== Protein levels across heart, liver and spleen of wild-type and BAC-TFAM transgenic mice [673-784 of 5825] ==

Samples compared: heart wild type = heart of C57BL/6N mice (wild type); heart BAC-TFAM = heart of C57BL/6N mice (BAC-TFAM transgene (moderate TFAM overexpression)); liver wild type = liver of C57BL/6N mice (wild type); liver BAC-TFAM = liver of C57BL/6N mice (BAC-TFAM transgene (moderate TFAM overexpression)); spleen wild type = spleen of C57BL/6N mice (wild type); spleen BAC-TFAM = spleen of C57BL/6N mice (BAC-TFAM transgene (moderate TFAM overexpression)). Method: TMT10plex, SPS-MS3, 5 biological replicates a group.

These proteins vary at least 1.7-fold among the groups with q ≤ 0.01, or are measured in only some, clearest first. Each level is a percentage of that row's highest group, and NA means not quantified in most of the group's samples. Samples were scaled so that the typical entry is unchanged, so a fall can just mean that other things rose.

Inpp5d – Phosphatidylinositol 3,4,5-trisphosphate 5-phosphatase 1 [Q9ES52]	heart wild type = NA, heart BAC-TFAM = NA, liver wild type = 3, liver BAC-TFAM = 3, spleen wild type = 97, spleen BAC-TFAM = 100
Cebpzos – Protein CEBPZOS [Q8BTE5]	heart wild type = 100, heart BAC-TFAM = 94, liver wild type = NA, liver BAC-TFAM = NA, spleen wild type = 2, spleen BAC-TFAM = 2
Pcca – Propionyl-CoA carboxylase alpha chain, mitochondrial [Q91ZA3]	heart wild type = 100, heart BAC-TFAM = 99, liver wild type = 45, liver BAC-TFAM = 40, spleen wild type = 6, spleen BAC-TFAM = 6
Mrps30 – Large ribosomal subunit protein mL65 [Q9D0G0]	heart wild type = 81, heart BAC-TFAM = 100, liver wild type = 20, liver BAC-TFAM = 17, spleen wild type = 5, spleen BAC-TFAM = 5
Sco1 – Protein SCO1 homolog, mitochondrial [Q5SUC9]	heart wild type = 73, heart BAC-TFAM = 100, liver wild type = 21, liver BAC-TFAM = 24, spleen wild type = 2, spleen BAC-TFAM = 3
Ahdc1 – Transcription factor Gibbin [Q6PAL7]	heart wild type = 4, heart BAC-TFAM = 5, liver wild type = 44, liver BAC-TFAM = 41, spleen wild type = 99, spleen BAC-TFAM = 100
Cemip2 – Cell surface hyaluronidase [Q5FWI3]	heart wild type = 4, heart BAC-TFAM = 4, liver wild type = 87, liver BAC-TFAM = 100, spleen wild type = 2, spleen BAC-TFAM = 2
Acad8 – Isobutyryl-CoA dehydrogenase, mitochondrial [Q9D7B6]	heart wild type = 74, heart BAC-TFAM = 100, liver wild type = 67, liver BAC-TFAM = 80, spleen wild type = 3, spleen BAC-TFAM = 4
Lnpep – Leucyl-cystinyl aminopeptidase [Q8C129]	heart wild type = 100, heart BAC-TFAM = 98, liver wild type = 6, liver BAC-TFAM = 6, spleen wild type = 36, spleen BAC-TFAM = 38
Gfm1 – Elongation factor G, mitochondrial [Q8K0D5]	heart wild type = 97, heart BAC-TFAM = 100, liver wild type = 36, liver BAC-TFAM = 42, spleen wild type = 5, spleen BAC-TFAM = 5
Pafah1b3 – Platelet-activating factor acetylhydrolase IB subunit alpha1 [Q61205]	heart wild type = 4, heart BAC-TFAM = 4, liver wild type = 10, liver BAC-TFAM = 10, spleen wild type = 89, spleen BAC-TFAM = 100
Fmnl1 – Formin-like protein 1 [Q9JL26]	heart wild type = 4, heart BAC-TFAM = 4, liver wild type = NA, liver BAC-TFAM = NA, spleen wild type = 89, spleen BAC-TFAM = 100
Gne – Bifunctional UDP-N-acetylglucosamine 2-epimerase/N-acetylmannosamine kinase [Q91WG8]	heart wild type = 3, heart BAC-TFAM = 3, liver wild type = 100, liver BAC-TFAM = 94, spleen wild type = 10, spleen BAC-TFAM = 10
Pou2f2 – POU domain, class 2, transcription factor 2 [Q00196]	heart wild type = 3, heart BAC-TFAM = 3, liver wild type = 7, liver BAC-TFAM = 7, spleen wild type = 97, spleen BAC-TFAM = 100
Ncor1 – Nuclear receptor corepressor 1 [Q60974]	heart wild type = 4, heart BAC-TFAM = 4, liver wild type = 39, liver BAC-TFAM = 40, spleen wild type = 100, spleen BAC-TFAM = 100
Gbp1 – Guanylate-binding protein 1 [Q01514]	heart wild type = NA, heart BAC-TFAM = NA, liver wild type = 97, liver BAC-TFAM = 100, spleen wild type = <1, spleen BAC-TFAM = <1
Ccdc90b – Coiled-coil domain-containing protein 90B, mitochondrial [Q8C3X2]	heart wild type = 96, heart BAC-TFAM = 100, liver wild type = 13, liver BAC-TFAM = 12, spleen wild type = 4, spleen BAC-TFAM = 5
Cad – Multifunctional protein CAD [B2RQC6]	heart wild type = 4, heart BAC-TFAM = 5, liver wild type = 33, liver BAC-TFAM = 28, spleen wild type = 97, spleen BAC-TFAM = 100
Haus6 – HAUS augmin-like complex, subunit 6 [Q6NV99]	heart wild type = NA, heart BAC-TFAM = NA, liver wild type = 2, liver BAC-TFAM = 2, spleen wild type = 100, spleen BAC-TFAM = 94
Cacul1 – CDK2-associated and cullin domain-containing protein 1 [Q8R0X2]	heart wild type = 5, heart BAC-TFAM = 10, liver wild type = 100, liver BAC-TFAM = 94, spleen wild type = 2, spleen BAC-TFAM = 2
Aldh1a7 – Aldehyde dehydrogenase, cytosolic 1 [O35945]	heart wild type = NA, heart BAC-TFAM = NA, liver wild type = 100, liver BAC-TFAM = 96, spleen wild type = 2, spleen BAC-TFAM = 2
Dcaf13 – DDB1- and CUL4-associated factor 13 [Q6PAC3]	heart wild type = 5, heart BAC-TFAM = 4, liver wild type = 6, liver BAC-TFAM = 4, spleen wild type = 92, spleen BAC-TFAM = 100
Pdgfrb – Platelet-derived growth factor receptor beta [P05622]	heart wild type = <1, heart BAC-TFAM = <1, liver wild type = NA, liver BAC-TFAM = NA, spleen wild type = 100, spleen BAC-TFAM = 94
Dock2 – Dedicator of cytokinesis protein 2 [Q8C3J5]	heart wild type = NA, heart BAC-TFAM = NA, liver wild type = 2, liver BAC-TFAM = 3, spleen wild type = 98, spleen BAC-TFAM = 100
Kif21a – Kinesin-like protein KIF21A [Q9QXL2]	heart wild type = 32, heart BAC-TFAM = 33, liver wild type = 98, liver BAC-TFAM = 100, spleen wild type = 3, spleen BAC-TFAM = 4
Rgl2 – Ral guanine nucleotide dissociation stimulator-like 2 [Q61193]	heart wild type = 83, heart BAC-TFAM = 100, liver wild type = 4, liver BAC-TFAM = 4, spleen wild type = 15, spleen BAC-TFAM = 16
Kif13b – Kinesin-like protein [E9Q4K7]	heart wild type = 7, heart BAC-TFAM = 7, liver wild type = 98, liver BAC-TFAM = 100, spleen wild type = 27, spleen BAC-TFAM = 28
Snap47 – Synaptosomal-associated protein 47 [Q8R570]	heart wild type = 82, heart BAC-TFAM = 83, liver wild type = 90, liver BAC-TFAM = 100, spleen wild type = 5, spleen BAC-TFAM = 6
Hk2 – Hexokinase-2 [O08528]	heart wild type = 99, heart BAC-TFAM = 100, liver wild type = NA, liver BAC-TFAM = NA, spleen wild type = 3, spleen BAC-TFAM = 3
Arl8a – ADP-ribosylation factor-like protein 8A [Q8VEH3]	heart wild type = NA, heart BAC-TFAM = NA, liver wild type = 2, liver BAC-TFAM = 2, spleen wild type = 91, spleen BAC-TFAM = 100
Ndufaf4 – NADH dehydrogenase [ubiquinone] 1 alpha subcomplex assembly factor 4 [Q9D1H6]	heart wild type = 98, heart BAC-TFAM = 100, liver wild type = 25, liver BAC-TFAM = 21, spleen wild type = 5, spleen BAC-TFAM = 5
Cars2 – Probable cysteine--tRNA ligase, mitochondrial [Q8BYM8]	heart wild type = 83, heart BAC-TFAM = 100, liver wild type = 18, liver BAC-TFAM = 19, spleen wild type = 5, spleen BAC-TFAM = 5
Glul – Glutamine synthetase [P15105]	heart wild type = 4, heart BAC-TFAM = 3, liver wild type = 100, liver BAC-TFAM = 78, spleen wild type = 4, spleen BAC-TFAM = 4
Shpk – Sedoheptulokinase [Q9D5J6]	heart wild type = NA, heart BAC-TFAM = NA, liver wild type = 72, liver BAC-TFAM = 100, spleen wild type = 1, spleen BAC-TFAM = 1
Rpusd2 – Pseudouridylate synthase RPUSD2 [Q149F1]	heart wild type = 4, heart BAC-TFAM = 4, liver wild type = 11, liver BAC-TFAM = 12, spleen wild type = 91, spleen BAC-TFAM = 100
Krt8 – Keratin, type II cytoskeletal 8 [P11679]	heart wild type = 2, heart BAC-TFAM = 1, liver wild type = 100, liver BAC-TFAM = 77, spleen wild type = 1, spleen BAC-TFAM = 3
Ankrd13a – Ankyrin repeat domain-containing protein 13A [Q80UP5]	heart wild type = 11, heart BAC-TFAM = 10, liver wild type = 6, liver BAC-TFAM = 7, spleen wild type = 100, spleen BAC-TFAM = 97
Gpatch4 – G patch domain-containing protein 4 [Q3TFK5]	heart wild type = NA, heart BAC-TFAM = NA, liver wild type = 2, liver BAC-TFAM = 2, spleen wild type = 100, spleen BAC-TFAM = 96
Tex264 – Testis-expressed protein 264 homolog [E9Q137]	heart wild type = 12, heart BAC-TFAM = 9, liver wild type = 99, liver BAC-TFAM = 100, spleen wild type = 4, spleen BAC-TFAM = 3
Nmd3 – 60S ribosomal export protein NMD3 [Q99L48]	heart wild type = 74, heart BAC-TFAM = 100, liver wild type = 2, liver BAC-TFAM = 2, spleen wild type = 11, spleen BAC-TFAM = 11
Gja1 – Gap junction alpha-1 protein [P23242]	heart wild type = 100, heart BAC-TFAM = 94, liver wild type = NA, liver BAC-TFAM = NA, spleen wild type = 2, spleen BAC-TFAM = 2
Tbc1d10a – TBC1 domain family member 10A [P58802]	heart wild type = 5, heart BAC-TFAM = 5, liver wild type = 55, liver BAC-TFAM = 54, spleen wild type = 89, spleen BAC-TFAM = 100
Phka2 – Phosphorylase b kinase regulatory subunit alpha, liver isoform [Q8BWJ3]	heart wild type = 18, heart BAC-TFAM = 19, liver wild type = 75, liver BAC-TFAM = 100, spleen wild type = 3, spleen BAC-TFAM = 3
Snupn – Snurportin-1 [Q80W37]	heart wild type = 4, heart BAC-TFAM = 4, liver wild type = 2, liver BAC-TFAM = 2, spleen wild type = 100, spleen BAC-TFAM = 92
Ankzf1 – tRNA endonuclease ANKZF1 [Q80UU1]	heart wild type = 6, heart BAC-TFAM = 4, liver wild type = 100, liver BAC-TFAM = 94, spleen wild type = 9, spleen BAC-TFAM = 10
Rapgef6 – Rap guanine nucleotide exchange factor (GEF) 6 [Q5NCJ0]	heart wild type = 6, heart BAC-TFAM = 6, liver wild type = 16, liver BAC-TFAM = 16, spleen wild type = 100, spleen BAC-TFAM = 98
Enpep – Glutamyl aminopeptidase [P16406]	heart wild type = 5, heart BAC-TFAM = 5, liver wild type = 83, liver BAC-TFAM = 100, spleen wild type = 4, spleen BAC-TFAM = 3
Mtm1 – Myotubularin [Q9Z2C5]	heart wild type = 87, heart BAC-TFAM = 100, liver wild type = 3, liver BAC-TFAM = 3, spleen wild type = 7, spleen BAC-TFAM = 6
Cebpb – CCAAT/enhancer-binding protein beta [P28033]	heart wild type = 4, heart BAC-TFAM = 3, liver wild type = 100, liver BAC-TFAM = 76, spleen wild type = 77, spleen BAC-TFAM = 69
Patl1 – Protein PAT1 homolog 1 [Q3TC46]	heart wild type = 4, heart BAC-TFAM = 4, liver wild type = 5, liver BAC-TFAM = 5, spleen wild type = 100, spleen BAC-TFAM = 89
Dhx58 – ATP-dependent RNA helicase DHX58 [Q99J87]	heart wild type = 2, heart BAC-TFAM = 2, liver wild type = 20, liver BAC-TFAM = 9, spleen wild type = 97, spleen BAC-TFAM = 100
Gstm1 – Glutathione S-transferase Mu 1 [P10649]	heart wild type = 27, heart BAC-TFAM = 23, liver wild type = 100, liver BAC-TFAM = 92, spleen wild type = 6, spleen BAC-TFAM = 5
Dusp28 – Dual specificity phosphatase 28 [Q8BTR5]	heart wild type = 100, heart BAC-TFAM = 97, liver wild type = 74, liver BAC-TFAM = 66, spleen wild type = 3, spleen BAC-TFAM = 3
Thoc2 – THO complex subunit 2 [B1AZI6]	heart wild type = 4, heart BAC-TFAM = 4, liver wild type = 25, liver BAC-TFAM = 25, spleen wild type = 100, spleen BAC-TFAM = 100
Nexn – Nexilin [Q7TPW1]	heart wild type = 93, heart BAC-TFAM = 100, liver wild type = <1, liver BAC-TFAM = <1, spleen wild type = 2, spleen BAC-TFAM = 2
Dnaja4 – DnaJ homolog subfamily A member 4 [Q9JMC3]	heart wild type = 100, heart BAC-TFAM = 91, liver wild type = NA, liver BAC-TFAM = NA, spleen wild type = 3, spleen BAC-TFAM = 3
Taco1 – Translational activator of cytochrome c oxidase 1 [Q8K0Z7]	heart wild type = 100, heart BAC-TFAM = 90, liver wild type = 10, liver BAC-TFAM = 9, spleen wild type = 4, spleen BAC-TFAM = 4
Acat3 – Acetyl-Coenzyme A acetyltransferase 3 [Q80X81]	heart wild type = 3, heart BAC-TFAM = 2, liver wild type = 96, liver BAC-TFAM = 100, spleen wild type = 4, spleen BAC-TFAM = 4
Mmab – Corrinoid adenosyltransferase MMAB [Q9D273]	heart wild type = 100, heart BAC-TFAM = 100, liver wild type = 42, liver BAC-TFAM = 38, spleen wild type = 5, spleen BAC-TFAM = 5
Gls – Glutaminase kidney isoform, mitochondrial [D3Z7P3]	heart wild type = 85, heart BAC-TFAM = 100, liver wild type = 1, liver BAC-TFAM = <1, spleen wild type = 88, spleen BAC-TFAM = 100
2310022A10Rik – Uncharacterized protein C19orf47 homolog [Q8R3Y5]	heart wild type = 100, heart BAC-TFAM = 100, liver wild type = 6, liver BAC-TFAM = 6, spleen wild type = 72, spleen BAC-TFAM = 64
Bag3 – BAG family molecular chaperone regulator 3 [Q9JLV1]	heart wild type = 88, heart BAC-TFAM = 100, liver wild type = 26, liver BAC-TFAM = 20, spleen wild type = 4, spleen BAC-TFAM = 4
Tll2/Bmp1 – Tolloid-like protein 2 [Q9WVM6]	heart wild type = 82, heart BAC-TFAM = 100, liver wild type = NA, liver BAC-TFAM = NA, spleen wild type = 1, spleen BAC-TFAM = 1
Cisd3 – CDGSH iron-sulfur domain-containing protein 3, mitochondrial [B1AR13]	heart wild type = 84, heart BAC-TFAM = 100, liver wild type = 33, liver BAC-TFAM = 33, spleen wild type = 3, spleen BAC-TFAM = 2
Smc5 – Structural maintenance of chromosomes protein 5 [Q8CG46]	heart wild type = NA, heart BAC-TFAM = NA, liver wild type = 2, liver BAC-TFAM = 3, spleen wild type = 98, spleen BAC-TFAM = 100
Atp5f1c – ATP synthase F(1) complex subunit gamma, mitochondrial [Q91VR2]	heart wild type = 92, heart BAC-TFAM = 100, liver wild type = 26, liver BAC-TFAM = 26, spleen wild type = 4, spleen BAC-TFAM = 4
Tufm – Elongation factor Tu, mitochondrial [Q8BFR5]	heart wild type = 100, heart BAC-TFAM = 98, liver wild type = 43, liver BAC-TFAM = 47, spleen wild type = 7, spleen BAC-TFAM = 7
Arap1 – Arf-GAP with Rho-GAP domain, ANK repeat and PH domain-containing protein 1 [Q4LDD4]	heart wild type = 5, heart BAC-TFAM = 5, liver wild type = 12, liver BAC-TFAM = 11, spleen wild type = 94, spleen BAC-TFAM = 100
Auh – Methylglutaconyl-CoA hydratase, mitochondrial [Q9JLZ3]	heart wild type = 100, heart BAC-TFAM = 93, liver wild type = 44, liver BAC-TFAM = 42, spleen wild type = 7, spleen BAC-TFAM = 7
Bphl – Serine hydrolase BPHL [Q8R164]	heart wild type = 45, heart BAC-TFAM = 50, liver wild type = 91, liver BAC-TFAM = 100, spleen wild type = 4, spleen BAC-TFAM = 4
Idh3b – Isocitrate dehydrogenase [Q91VA7]	heart wild type = 76, heart BAC-TFAM = 100, liver wild type = 7, liver BAC-TFAM = 7, spleen wild type = 3, spleen BAC-TFAM = 3
Usp7 – Ubiquitin carboxyl-terminal hydrolase 7 [Q6A4J8]	heart wild type = 16, heart BAC-TFAM = 17, liver wild type = 3, liver BAC-TFAM = 5, spleen wild type = 100, spleen BAC-TFAM = 100
Apoo – MICOS complex subunit Mic26 [Q9DCZ4]	heart wild type = 86, heart BAC-TFAM = 100, liver wild type = 9, liver BAC-TFAM = 9, spleen wild type = 3, spleen BAC-TFAM = 4
Pbld1 – Phenazine biosynthesis-like domain-containing protein 1 [Q9DCG6]	heart wild type = NA, heart BAC-TFAM = NA, liver wild type = 89, liver BAC-TFAM = 100, spleen wild type = <1, spleen BAC-TFAM = <1
Bin3 – Bridging integrator 3 [Q9JI08]	heart wild type = 5, heart BAC-TFAM = 5, liver wild type = 27, liver BAC-TFAM = 28, spleen wild type = 100, spleen BAC-TFAM = 99
Gas2 – Growth arrest-specific protein 2 [P11862]	heart wild type = 2, heart BAC-TFAM = 2, liver wild type = 100, liver BAC-TFAM = 100, spleen wild type = NA, spleen BAC-TFAM = NA
Ndufc2 – NADH dehydrogenase [ubiquinone] 1 subunit C2 [Q9CQ54]	heart wild type = 83, heart BAC-TFAM = 100, liver wild type = 13, liver BAC-TFAM = 14, spleen wild type = 2, spleen BAC-TFAM = 2
Rgs19 – Regulator of G-protein signaling 19 [Q9CX84]	heart wild type = NA, heart BAC-TFAM = NA, liver wild type = <1, liver BAC-TFAM = <1, spleen wild type = 100, spleen BAC-TFAM = 79
Ahnak – AHNAK nucleoprotein [E9Q616]	heart wild type = 97, heart BAC-TFAM = 100, liver wild type = 6, liver BAC-TFAM = 7, spleen wild type = 27, spleen BAC-TFAM = 26
Fut11 – GDP-fucose protein O-fucosyltransferase 4 [Q8BHC9]	heart wild type = NA, heart BAC-TFAM = NA, liver wild type = 2, liver BAC-TFAM = 2, spleen wild type = 96, spleen BAC-TFAM = 100
Cycs – Cytochrome c, somatic [P62897]	heart wild type = 69, heart BAC-TFAM = 100, liver wild type = 13, liver BAC-TFAM = 10, spleen wild type = 3, spleen BAC-TFAM = 2
Nipsnap3b – Protein NipSnap homolog 3B [Q9CQE1]	heart wild type = 2, heart BAC-TFAM = 3, liver wild type = 89, liver BAC-TFAM = 100, spleen wild type = 46, spleen BAC-TFAM = 44
Ndufb9 – NADH dehydrogenase [ubiquinone] 1 beta subcomplex subunit 9 [Q9CQJ8]	heart wild type = 100, heart BAC-TFAM = 96, liver wild type = 16, liver BAC-TFAM = 15, spleen wild type = 5, spleen BAC-TFAM = 4
Bank1 – B-cell scaffold protein with ankyrin repeats [Q80VH0]	heart wild type = 4, heart BAC-TFAM = 3, liver wild type = NA, liver BAC-TFAM = NA, spleen wild type = 92, spleen BAC-TFAM = 100
Ttc32 – Tetratricopeptide repeat protein 32 [Q9DAC7]	heart wild type = 5, heart BAC-TFAM = 6, liver wild type = 100, liver BAC-TFAM = 94, spleen wild type = 4, spleen BAC-TFAM = 4
Supt16h – FACT complex subunit SPT16 [Q920B9]	heart wild type = 8, heart BAC-TFAM = 7, liver wild type = 20, liver BAC-TFAM = 19, spleen wild type = 100, spleen BAC-TFAM = 94
Fyb1 – FYN-binding protein 1 [O35601]	heart wild type = 3, heart BAC-TFAM = 4, liver wild type = 4, liver BAC-TFAM = 6, spleen wild type = 91, spleen BAC-TFAM = 100
Sec61a1 – Protein transport protein Sec61 subunit alpha isoform 1 [P61620]	heart wild type = NA, heart BAC-TFAM = NA, liver wild type = 70, liver BAC-TFAM = 100, spleen wild type = <1, spleen BAC-TFAM = <1
Pfkfb2 – 6-phosphofructo-2-kinase/fructose-2,6-bisphosphatase 2 [P70265]	heart wild type = 95, heart BAC-TFAM = 100, liver wild type = 1, liver BAC-TFAM = 1, spleen wild type = NA, spleen BAC-TFAM = NA
Gcsh – Glycine cleavage system H protein, mitochondrial [Q91WK5]	heart wild type = 89, heart BAC-TFAM = 82, liver wild type = 100, liver BAC-TFAM = 91, spleen wild type = 5, spleen BAC-TFAM = 4
Ccdc51 – Mitochondrial potassium channel [Q3URS9]	heart wild type = 77, heart BAC-TFAM = 100, liver wild type = 27, liver BAC-TFAM = 25, spleen wild type = 3, spleen BAC-TFAM = 3
Stk39 – STE20/SPS1-related proline-alanine-rich protein kinase [Q9Z1W9]	heart wild type = 93, heart BAC-TFAM = 100, liver wild type = 2, liver BAC-TFAM = 3, spleen wild type = 12, spleen BAC-TFAM = 19
Snta1 – Alpha-1-syntrophin [Q61234]	heart wild type = 100, heart BAC-TFAM = 96, liver wild type = 2, liver BAC-TFAM = 3, spleen wild type = 4, spleen BAC-TFAM = 3
Arhgef2 – Rho guanine nucleotide exchange factor 2 [Q60875]	heart wild type = 33, heart BAC-TFAM = 32, liver wild type = 6, liver BAC-TFAM = 6, spleen wild type = 99, spleen BAC-TFAM = 100
Fmnl2 – Formin-like protein 2 [A2APV2]	heart wild type = 9, heart BAC-TFAM = 9, liver wild type = 5, liver BAC-TFAM = 5, spleen wild type = 88, spleen BAC-TFAM = 100
Znf318 – Zinc finger protein 318 [Q99PP2]	heart wild type = 5, heart BAC-TFAM = 6, liver wild type = 24, liver BAC-TFAM = 21, spleen wild type = 91, spleen BAC-TFAM = 100
Uqcrc2 – Cytochrome b-c1 complex subunit 2, mitochondrial [Q9DB77]	heart wild type = 100, heart BAC-TFAM = 98, liver wild type = 27, liver BAC-TFAM = 28, spleen wild type = 5, spleen BAC-TFAM = 5
Nostrin – Nostrin [Q6WKZ7]	heart wild type = 6, heart BAC-TFAM = 6, liver wild type = 93, liver BAC-TFAM = 100, spleen wild type = 6, spleen BAC-TFAM = 7
Srl – Sarcalumenin [Q7TQ48]	heart wild type = 76, heart BAC-TFAM = 100, liver wild type = <1, liver BAC-TFAM = <1, spleen wild type = NA, spleen BAC-TFAM = NA
Itga6 – Integrin alpha-6 [Q61739]	heart wild type = 100, heart BAC-TFAM = 88, liver wild type = 4, liver BAC-TFAM = 4, spleen wild type = 41, spleen BAC-TFAM = 45
Cox7a1 – Cytochrome c oxidase subunit 7A1, mitochondrial [P56392]	heart wild type = 67, heart BAC-TFAM = 100, liver wild type = <1, liver BAC-TFAM = 1, spleen wild type = NA, spleen BAC-TFAM = NA
Fh – Fumarate hydratase, mitochondrial [P97807]	heart wild type = 92, heart BAC-TFAM = 100, liver wild type = 26, liver BAC-TFAM = 25, spleen wild type = 6, spleen BAC-TFAM = 6
Sympk – Symplekin [Q80X82]	heart wild type = 7, heart BAC-TFAM = 7, liver wild type = 41, liver BAC-TFAM = 39, spleen wild type = 93, spleen BAC-TFAM = 100
Sephs2 – Selenide, water dikinase 2 [P97364]	heart wild type = 21, heart BAC-TFAM = 26, liver wild type = 100, liver BAC-TFAM = 91, spleen wild type = 6, spleen BAC-TFAM = 6
Cmtm6 – CKLF-like MARVEL transmembrane domain-containing protein 6 [Q9CZ69]	heart wild type = NA, heart BAC-TFAM = NA, liver wild type = 87, liver BAC-TFAM = 100, spleen wild type = 1, spleen BAC-TFAM = 1
Rcsd1 – CapZ-interacting protein [Q3UZA1]	heart wild type = 98, heart BAC-TFAM = 100, liver wild type = 6, liver BAC-TFAM = 6, spleen wild type = 87, spleen BAC-TFAM = 95
Tmsb10 – Thymosin beta-10 [Q6ZWY8]	heart wild type = 3, heart BAC-TFAM = 3, liver wild type = 9, liver BAC-TFAM = 9, spleen wild type = 100, spleen BAC-TFAM = 91
Lsm14b – Protein LSM14 homolog B [Q8CGC4]	heart wild type = 100, heart BAC-TFAM = 98, liver wild type = 47, liver BAC-TFAM = 49, spleen wild type = 4, spleen BAC-TFAM = 5
Rtf1 – RNA polymerase-associated protein RTF1 homolog [A2AQ19]	heart wild type = 6, heart BAC-TFAM = 6, liver wild type = 22, liver BAC-TFAM = 20, spleen wild type = 98, spleen BAC-TFAM = 100
Ndufa5 – NADH dehydrogenase [ubiquinone] 1 alpha subcomplex subunit 5 [Q9CPP6]	heart wild type = 99, heart BAC-TFAM = 100, liver wild type = 33, liver BAC-TFAM = 30, spleen wild type = 5, spleen BAC-TFAM = 5
Ncoa3 – Nuclear receptor coactivator 3 [O09000]	heart wild type = 4, heart BAC-TFAM = 4, liver wild type = 5, liver BAC-TFAM = 4, spleen wild type = 95, spleen BAC-TFAM = 100
Ncf2 – Neutrophil cytosol factor 2 [O70145]	heart wild type = NA, heart BAC-TFAM = NA, liver wild type = 3, liver BAC-TFAM = 3, spleen wild type = 87, spleen BAC-TFAM = 100